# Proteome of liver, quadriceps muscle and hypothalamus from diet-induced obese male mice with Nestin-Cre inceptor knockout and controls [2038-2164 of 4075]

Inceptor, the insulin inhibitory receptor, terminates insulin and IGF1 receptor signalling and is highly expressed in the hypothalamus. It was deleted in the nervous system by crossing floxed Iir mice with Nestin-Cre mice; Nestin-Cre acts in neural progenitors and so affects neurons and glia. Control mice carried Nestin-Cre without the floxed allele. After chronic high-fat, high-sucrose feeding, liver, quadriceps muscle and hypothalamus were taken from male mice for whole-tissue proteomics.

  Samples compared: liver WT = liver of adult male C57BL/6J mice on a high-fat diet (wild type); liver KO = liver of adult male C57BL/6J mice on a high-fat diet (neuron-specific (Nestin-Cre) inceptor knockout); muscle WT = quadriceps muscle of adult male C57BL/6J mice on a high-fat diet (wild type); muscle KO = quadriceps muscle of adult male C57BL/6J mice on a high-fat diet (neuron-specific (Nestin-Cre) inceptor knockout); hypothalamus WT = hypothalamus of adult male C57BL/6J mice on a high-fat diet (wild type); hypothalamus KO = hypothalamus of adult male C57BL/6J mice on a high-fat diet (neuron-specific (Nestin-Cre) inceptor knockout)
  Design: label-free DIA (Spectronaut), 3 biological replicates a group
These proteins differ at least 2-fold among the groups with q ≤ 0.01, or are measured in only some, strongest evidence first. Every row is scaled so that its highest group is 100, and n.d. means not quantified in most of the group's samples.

Mrpl47: liver WT = 58, liver KO = 72, muscle WT = 92, muscle KO = 100, hypothalamus WT = 28, hypothalamus KO = 27; Lonp2: liver WT = 100, liver KO = 98, muscle WT = n.d., muscle KO = n.d., hypothalamus WT = 14, hypothalamus KO = 11; Fbp1: liver WT = 100, liver KO = 76, muscle WT = n.d., muscle KO = n.d., hypothalamus WT = 8, hypothalamus KO = 8; Cct6a: liver WT = 49, liver KO = 41, muscle WT = 27, muscle KO = 25, hypothalamus WT = 100, hypothalamus KO = 94; Osbpl1a: liver WT = 100, liver KO = 82, muscle WT = 7, muscle KO = 12, hypothalamus WT = 59, hypothalamus KO = 61; Dpt: liver WT = 7, liver KO = 11, muscle WT = 88, muscle KO = 100, hypothalamus WT = n.d., hypothalamus KO = n.d.; Znf512: liver WT = 9, liver KO = 28, muscle WT = 28, muscle KO = n.d., hypothalamus WT = 100, hypothalamus KO = 84; Eef2: liver WT = 71, liver KO = 73, muscle WT = 93, muscle KO = 100, hypothalamus WT = 30, hypothalamus KO = 35; Ipo9: liver WT = 48, liver KO = 45, muscle WT = 6, muscle KO = 18, hypothalamus WT = 81, hypothalamus KO = 100; Pde10a: liver WT = n.d., liver KO = 8, muscle WT = n.d., muscle KO = n.d., hypothalamus WT = 100, hypothalamus KO = 88; Ephb2: liver WT = n.d., liver KO = 9, muscle WT = n.d., muscle KO = n.d., hypothalamus WT = 100, hypothalamus KO = 98; Cbr3: liver WT = 40, liver KO = 38, muscle WT = 22, muscle KO = 24, hypothalamus WT = 100, hypothalamus KO = 100; Gopc: liver WT = 100, liver KO = 95, muscle WT = 20, muscle KO = 13, hypothalamus WT = 62, hypothalamus KO = 55; Atp5if1: liver WT = 20, liver KO = 20, muscle WT = 6, muscle KO = 5, hypothalamus WT = 71, hypothalamus KO = 100; Saa4: liver WT = 100, liver KO = 82, muscle WT = 55, muscle KO = 69, hypothalamus WT = 19, hypothalamus KO = 16; Elac2: liver WT = 75, liver KO = 100, muscle WT = 35, muscle KO = 49, hypothalamus WT = 16, hypothalamus KO = 22; Emc1: liver WT = 79, liver KO = 100, muscle WT = 83, muscle KO = 92, hypothalamus WT = 24, hypothalamus KO = 27; Dera: liver WT = 66, liver KO = 100, muscle WT = 7, muscle KO = 7, hypothalamus WT = 45, hypothalamus KO = 9.
Stard7: liver WT = 29, liver KO = 58, muscle WT = 100, muscle KO = 99, hypothalamus WT = 22, hypothalamus KO = 11; Pmm1: liver WT = 100, liver KO = 72, muscle WT = 23, muscle KO = 21, hypothalamus WT = 28, hypothalamus KO = 26; Hpx: liver WT = 45, liver KO = 51, muscle WT = 76, muscle KO = 100, hypothalamus WT = 24, hypothalamus KO = 17; FAM120A: liver WT = 100, liver KO = 93, muscle WT = 35, muscle KO = 36, hypothalamus WT = 32, hypothalamus KO = 36; Cops2: liver WT = 39, liver KO = 31, muscle WT = 79, muscle KO = 78, hypothalamus WT = 99, hypothalamus KO = 100; Palld: liver WT = 68, liver KO = 64, muscle WT = 100, muscle KO = 89, hypothalamus WT = 16, hypothalamus KO = 16; Ube3b: liver WT = 16, liver KO = 13, muscle WT = 56, muscle KO = 100, hypothalamus WT = 26, hypothalamus KO = 25; Ggt5: liver WT = 100, liver KO = 71, muscle WT = 55, muscle KO = 52, hypothalamus WT = 7, hypothalamus KO = 27; Ap3b1: liver WT = 100, liver KO = 92, muscle WT = 29, muscle KO = 30, hypothalamus WT = 19, hypothalamus KO = 26; Fam120b: liver WT = 21, liver KO = 24, muscle WT = 67, muscle KO = 56, hypothalamus WT = 100, hypothalamus KO = 100; Ppp6r2: liver WT = 24, liver KO = 25, muscle WT = 44, muscle KO = 54, hypothalamus WT = 92, hypothalamus KO = 100; Ola1: liver WT = 37, liver KO = 31, muscle WT = 96, muscle KO = 100, hypothalamus WT = 87, hypothalamus KO = 79; Opa1: liver WT = 21, liver KO = 22, muscle WT = 50, muscle KO = 52, hypothalamus WT = 99, hypothalamus KO = 100; Rap1a: liver WT = 29, liver KO = 25, muscle WT = 22, muscle KO = 21, hypothalamus WT = 98, hypothalamus KO = 100; Kif1a: liver WT = 22, liver KO = 19, muscle WT = 26, muscle KO = 27, hypothalamus WT = 100, hypothalamus KO = 98; Taok3: liver WT = 100, liver KO = 52, muscle WT = n.d., muscle KO = n.d., hypothalamus WT = 18, hypothalamus KO = 15; Myh6: liver WT = n.d., liver KO = n.d., muscle WT = 42, muscle KO = 100, hypothalamus WT = 5, hypothalamus KO = n.d.; Hook3: liver WT = 31, liver KO = 30, muscle WT = 100, muscle KO = 90, hypothalamus WT = 87, hypothalamus KO = 83.
Ca8: liver WT = 100, liver KO = 66, muscle WT = n.d., muscle KO = n.d., hypothalamus WT = 11, hypothalamus KO = 11; Myl9: liver WT = 18, liver KO = 17, muscle WT = 100, muscle KO = 68, hypothalamus WT = 29, hypothalamus KO = 29; Rpn1: liver WT = 100, liver KO = 93, muscle WT = 30, muscle KO = 35, hypothalamus WT = 34, hypothalamus KO = 34; Rabep1: liver WT = 20, liver KO = 19, muscle WT = 24, muscle KO = 26, hypothalamus WT = 99, hypothalamus KO = 100; Bpgm: liver WT = 18, liver KO = 14, muscle WT = 100, muscle KO = 85, hypothalamus WT = 21, hypothalamus KO = 19; Mrpl15: liver WT = 59, liver KO = 64, muscle WT = 100, muscle KO = 93, hypothalamus WT = 24, hypothalamus KO = 22; Sh3gl1: liver WT = 39, liver KO = 13, muscle WT = n.d., muscle KO = n.d., hypothalamus WT = 80, hypothalamus KO = 100; Golim4: liver WT = 100, liver KO = 85, muscle WT = n.d., muscle KO = n.d., hypothalamus WT = 6, hypothalamus KO = n.d.; Amfr: liver WT = 63, liver KO = 100, muscle WT = 38, muscle KO = 47, hypothalamus WT = 22, hypothalamus KO = 20; Glrx: liver WT = 25, liver KO = 15, muscle WT = 100, muscle KO = 100, hypothalamus WT = 27, hypothalamus KO = 23; Prkcd: liver WT = 15, liver KO = 14, muscle WT = 33, muscle KO = 95, hypothalamus WT = 97, hypothalamus KO = 100; Sugt1: liver WT = 29, liver KO = 28, muscle WT = 94, muscle KO = 100, hypothalamus WT = 78, hypothalamus KO = 77; Senp7: liver WT = 18, liver KO = 10, muscle WT = n.d., muscle KO = n.d., hypothalamus WT = 100, hypothalamus KO = 88; Bcl2l1: liver WT = 32, liver KO = 12, muscle WT = n.d., muscle KO = n.d., hypothalamus WT = 99, hypothalamus KO = 100; Pithd1: liver WT = 14, liver KO = 22, muscle WT = 16, muscle KO = 20, hypothalamus WT = 100, hypothalamus KO = 93; Rpl28: liver WT = 100, liver KO = 82, muscle WT = 45, muscle KO = 37, hypothalamus WT = 33, hypothalamus KO = 28; Fmnl1: liver WT = 12, liver KO = n.d., muscle WT = n.d., muscle KO = n.d., hypothalamus WT = 98, hypothalamus KO = 100; Slc25a5: liver WT = 23, liver KO = 24, muscle WT = 100, muscle KO = 87, hypothalamus WT = 28, hypothalamus KO = 27.
Alas1: liver WT = 100, liver KO = 59, muscle WT = n.d., muscle KO = n.d., hypothalamus WT = 15, hypothalamus KO = 17; Abracl: liver WT = 92, liver KO = 96, muscle WT = 18, muscle KO = 25, hypothalamus WT = 100, hypothalamus KO = 81; Gchfr: liver WT = 100, liver KO = 78, muscle WT = n.d., muscle KO = n.d., hypothalamus WT = 9, hypothalamus KO = 7; Mff: liver WT = 17, liver KO = 15, muscle WT = 100, muscle KO = 64, hypothalamus WT = 82, hypothalamus KO = 78; Etfdh: liver WT = 100, liver KO = 98, muscle WT = 64, muscle KO = 72, hypothalamus WT = 19, hypothalamus KO = 18; Abhd17b: liver WT = 16, liver KO = 6, muscle WT = n.d., muscle KO = n.d., hypothalamus WT = 95, hypothalamus KO = 100; Apob: liver WT = 65, liver KO = 100, muscle WT = n.d., muscle KO = 18, hypothalamus WT = 12, hypothalamus KO = 12; Cct8: liver WT = 53, liver KO = 45, muscle WT = 26, muscle KO = 22, hypothalamus WT = 96, hypothalamus KO = 100; Thbs4: liver WT = n.d., liver KO = 8, muscle WT = 32, muscle KO = 100, hypothalamus WT = n.d., hypothalamus KO = n.d.; Dhx9: liver WT = 84, liver KO = 73, muscle WT = 28, muscle KO = 31, hypothalamus WT = 100, hypothalamus KO = 97; Acp1: liver WT = 36, liver KO = 37, muscle WT = 44, muscle KO = 100, hypothalamus WT = 25, hypothalamus KO = 17; Camlg: liver WT = 25, liver KO = 35, muscle WT = 15, muscle KO = 19, hypothalamus WT = 100, hypothalamus KO = 97; Aga: liver WT = 52, liver KO = 69, muscle WT = 78, muscle KO = 100, hypothalamus WT = 19, hypothalamus KO = 14; Shank3: liver WT = 16, liver KO = 17, muscle WT = 33, muscle KO = 34, hypothalamus WT = 79, hypothalamus KO = 100; Usp13: liver WT = n.d., liver KO = n.d., muscle WT = 100, muscle KO = 87, hypothalamus WT = 17, hypothalamus KO = 19; Ctnna1: liver WT = 100, liver KO = 91, muscle WT = 29, muscle KO = 21, hypothalamus WT = 46, hypothalamus KO = 44; Kng1: liver WT = 95, liver KO = 70, muscle WT = 95, muscle KO = 100, hypothalamus WT = 32, hypothalamus KO = 20; Prdx1: liver WT = 87, liver KO = 100, muscle WT = 38, muscle KO = 39, hypothalamus WT = 25, hypothalamus KO = 26.
Ugt3a2: liver WT = 38, liver KO = 28, muscle WT = n.d., muscle KO = n.d., hypothalamus WT = 100, hypothalamus KO = n.d.; Ndufa11: liver WT = 16, liver KO = 19, muscle WT = 100, muscle KO = 85, hypothalamus WT = 12, hypothalamus KO = 13; Mrps9: liver WT = 74, liver KO = 100, muscle WT = 99, muscle KO = 96, hypothalamus WT = 28, hypothalamus KO = 20; Hykk: liver WT = 100, liver KO = 70, muscle WT = n.d., muscle KO = n.d., hypothalamus WT = 11, hypothalamus KO = 14; Homer2: liver WT = 15, liver KO = 15, muscle WT = n.d., muscle KO = n.d., hypothalamus WT = 96, hypothalamus KO = 100; Plod3: liver WT = 43, liver KO = 100, muscle WT = 77, muscle KO = 57, hypothalamus WT = 20, hypothalamus KO = 20; Tmem120a: liver WT = 77, liver KO = 100, muscle WT = 17, muscle KO = 10, hypothalamus WT = 20, hypothalamus KO = 18; Slc44a1: liver WT = 15, liver KO = 23, muscle WT = 17, muscle KO = 13, hypothalamus WT = 100, hypothalamus KO = 100; Gosr1: liver WT = 69, liver KO = 100, muscle WT = 23, muscle KO = 15, hypothalamus WT = 38, hypothalamus KO = 34; Ndufc2: liver WT = 23, liver KO = 22, muscle WT = 77, muscle KO = 100, hypothalamus WT = 45, hypothalamus KO = 49; Mtss2: liver WT = 8, liver KO = n.d., muscle WT = n.d., muscle KO = n.d., hypothalamus WT = 97, hypothalamus KO = 100; Plpp6: liver WT = 100, liver KO = 42, muscle WT = 8, muscle KO = n.d., hypothalamus WT = 56, hypothalamus KO = 52; Ambp: liver WT = 97, liver KO = 100, muscle WT = 40, muscle KO = 35, hypothalamus WT = 18, hypothalamus KO = 20; Pde4a: liver WT = 6, liver KO = n.d., muscle WT = 100, muscle KO = 60, hypothalamus WT = 40, hypothalamus KO = 42; Pcyt1a: liver WT = 71, liver KO = 71, muscle WT = 77, muscle KO = 100, hypothalamus WT = 23, hypothalamus KO = 22; Rock1: liver WT = 100, liver KO = 95, muscle WT = 13, muscle KO = n.d., hypothalamus WT = 63, hypothalamus KO = 64; Gcc1: liver WT = 68, liver KO = 100, muscle WT = 26, muscle KO = 13, hypothalamus WT = 21, hypothalamus KO = 18; Smarcal1: liver WT = 46, liver KO = 12, muscle WT = n.d., muscle KO = n.d., hypothalamus WT = 100, hypothalamus KO = 56.
Slc6a6: liver WT = 15, liver KO = 11, muscle WT = n.d., muscle KO = n.d., hypothalamus WT = 100, hypothalamus KO = 91; Map1s: liver WT = 25, liver KO = 29, muscle WT = 10, muscle KO = 13, hypothalamus WT = 100, hypothalamus KO = 92; Pdcd6: liver WT = 39, liver KO = 35, muscle WT = 23, muscle KO = 21, hypothalamus WT = 100, hypothalamus KO = 89; Eml2: liver WT = 24, liver KO = 29, muscle WT = 90, muscle KO = 100, hypothalamus WT = 47, hypothalamus KO = 50; Txnrd2: liver WT = 94, liver KO = 100, muscle WT = 68, muscle KO = 67, hypothalamus WT = 29, hypothalamus KO = 27; Gsn: liver WT = 24, liver KO = 23, muscle WT = 82, muscle KO = 100, hypothalamus WT = 50, hypothalamus KO = 48; Ica1: liver WT = n.d., liver KO = n.d., muscle WT = 12, muscle KO = n.d., hypothalamus WT = 100, hypothalamus KO = 91; Wipf3: liver WT = 17, liver KO = 10, muscle WT = n.d., muscle KO = n.d., hypothalamus WT = 91, hypothalamus KO = 100; Ndufs8: liver WT = 21, liver KO = 19, muscle WT = 91, muscle KO = 100, hypothalamus WT = 70, hypothalamus KO = 64; Abhd11: liver WT = 52, liver KO = 47, muscle WT = 100, muscle KO = 90, hypothalamus WT = 24, hypothalamus KO = 24; Septin10: liver WT = 62, liver KO = 100, muscle WT = 55, muscle KO = 25, hypothalamus WT = 16, hypothalamus KO = 23; Elp5: liver WT = 14, liver KO = 37, muscle WT = n.d., muscle KO = n.d., hypothalamus WT = 100, hypothalamus KO = 72; Ripor1: liver WT = 9, liver KO = 13, muscle WT = 42, muscle KO = n.d., hypothalamus WT = 100, hypothalamus KO = 94; Pitpnc1: liver WT = 32, liver KO = 18, muscle WT = n.d., muscle KO = n.d., hypothalamus WT = 84, hypothalamus KO = 100; Atg2b: liver WT = 17, liver KO = 12, muscle WT = n.d., muscle KO = n.d., hypothalamus WT = 100, hypothalamus KO = 88; Drg1: liver WT = 60, liver KO = 72, muscle WT = 100, muscle KO = 85, hypothalamus WT = 25, hypothalamus KO = 27; Eepd1: liver WT = 19, liver KO = 23, muscle WT = 100, muscle KO = 91, hypothalamus WT = n.d., hypothalamus KO = n.d.; Cpne3: liver WT = 84, liver KO = 100, muscle WT = 49, muscle KO = 56, hypothalamus WT = 16, hypothalamus KO = 14.
Pls3: liver WT = 96, liver KO = 100, muscle WT = 23, muscle KO = 24, hypothalamus WT = 62, hypothalamus KO = 58; Serpina1a: liver WT = 70, liver KO = 54, muscle WT = 100, muscle KO = 93, hypothalamus WT = 26, hypothalamus KO = 22; Rps25: liver WT = 100, liver KO = 88, muscle WT = 36, muscle KO = 40, hypothalamus WT = 37, hypothalamus KO = 31; Sytl4: liver WT = 10, liver KO = 14, muscle WT = n.d., muscle KO = n.d., hypothalamus WT = 100, hypothalamus KO = 82; Eps15l1: liver WT = 24, liver KO = 27, muscle WT = 24, muscle KO = 24, hypothalamus WT = 100, hypothalamus KO = 100; Rnf114: liver WT = 72, liver KO = 64, muscle WT = 100, muscle KO = 82, hypothalamus WT = 22, hypothalamus KO = 22; Stub1: liver WT = 27, liver KO = 22, muscle WT = 34, muscle KO = 37, hypothalamus WT = 100, hypothalamus KO = 88; Mgrn1: liver WT = 100, liver KO = n.d., muscle WT = n.d., muscle KO = n.d., hypothalamus WT = 15, hypothalamus KO = 15; Gnpda2: liver WT = 6, liver KO = 9, muscle WT = n.d., muscle KO = n.d., hypothalamus WT = 93, hypothalamus KO = 100; Pacs2: liver WT = 18, liver KO = 22, muscle WT = 45, muscle KO = 38, hypothalamus WT = 100, hypothalamus KO = 93; Wdr82: liver WT = 94, liver KO = 78, muscle WT = 29, muscle KO = 26, hypothalamus WT = 100, hypothalamus KO = 99; Acot3: liver WT = 80, liver KO = 100, muscle WT = 13, muscle KO = 14, hypothalamus WT = 11, hypothalamus KO = 10; Farp1: liver WT = 52, liver KO = 89, muscle WT = 17, muscle KO = 8, hypothalamus WT = 92, hypothalamus KO = 100; Amdhd2: liver WT = 87, liver KO = 100, muscle WT = 32, muscle KO = 26, hypothalamus WT = 71, hypothalamus KO = 75; Tmem222: liver WT = 8, liver KO = 7, muscle WT = n.d., muscle KO = n.d., hypothalamus WT = 90, hypothalamus KO = 100; Mix23: liver WT = 84, liver KO = 100, muscle WT = 51, muscle KO = 62, hypothalamus WT = 14, hypothalamus KO = 13; Rab14: liver WT = 46, liver KO = 38, muscle WT = 26, muscle KO = 25, hypothalamus WT = 100, hypothalamus KO = 99; Mrps7: liver WT = 68, liver KO = 64, muscle WT = 94, muscle KO = 100, hypothalamus WT = 31, hypothalamus KO = 31.
Lama5: liver WT = 23, liver KO = 25, muscle WT = 85, muscle KO = 100, hypothalamus WT = 22, hypothalamus KO = 25.